## Mouse kidney semi-polar metabolites after cecal ligation and puncture sepsis with serine gavage (negative ion mode)

Mice underwent cecal ligation and puncture (CLP), a surgical model of polymicrobial sepsis, or a sham operation, and all received saline and imipenem/cilastatin. They were gavaged with unlabelled serine, 13C3-serine or water at 6 and 18 hours, and kidneys were collected at 24 hours after perfusion with cold saline. Because serine carbon feeds glycine, one-carbon metabolism and, via pyruvate, lactate and the citric acid cycle, labelled metabolites shift to heavier masses and their unlabelled signal falls in the 13C groups.

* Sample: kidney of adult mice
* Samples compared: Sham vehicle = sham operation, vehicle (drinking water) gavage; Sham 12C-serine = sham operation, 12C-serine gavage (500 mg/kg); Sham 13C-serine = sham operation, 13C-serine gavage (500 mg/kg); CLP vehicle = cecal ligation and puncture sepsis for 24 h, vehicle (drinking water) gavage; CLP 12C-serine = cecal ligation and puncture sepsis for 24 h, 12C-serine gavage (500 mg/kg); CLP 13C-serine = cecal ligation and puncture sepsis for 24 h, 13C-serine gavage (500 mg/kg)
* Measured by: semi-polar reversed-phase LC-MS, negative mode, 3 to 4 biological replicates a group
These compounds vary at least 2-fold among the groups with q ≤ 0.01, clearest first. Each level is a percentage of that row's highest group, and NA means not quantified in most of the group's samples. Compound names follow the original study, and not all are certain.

compound	Sham vehicle	Sham 12C-serine	Sham 13C-serine	CLP vehicle	CLP 12C-serine	CLP 13C-serine
Itaconic acid	5	10	8	48	100	57
Deoxyinosine	8	11	13	79	67	100
Uridine	33	43	25	47	100	38
Deoxyuridine	12	12	13	76	61	100
Ribulose 5-phosphate	43	53	27	43	100	36
Orotidine	46	71	15	100	96	49
Malic acid	100	99	51	41	85	25
N-Acetylneuraminic acid	29	40	28	58	100	52
2-Oxoglutaric acid	100	65	33	34	33	32
Aspartylphenylalanine	41	48	28	100	75	63
N-Acetylmethionine	37	38	27	100	79	45
Glyoxylic acid	87	100	53	51	98	38
Tyrosine	46	39	41	100	67	64
Lactic acid	100	87	57	43	44	46
Arginine	42	41	47	100	73	79
4-Hydroxybenzaldehyde	100	73	46	65	54	59
Glyceric acid	100	56	49	62	52	45

Itaconic acid, an antimicrobial metabolite made by activated macrophages through the enzyme ACOD1, is barely detected in sham kidneys and rises sharply in all CLP groups. Deoxyinosine and deoxyuridine also rise several-fold with sepsis. Lactic acid, malic acid and glyceric acid, which can take up serine-derived carbon, are lower in some 13C-serine groups, which may reflect label incorporation rather than less of these molecules.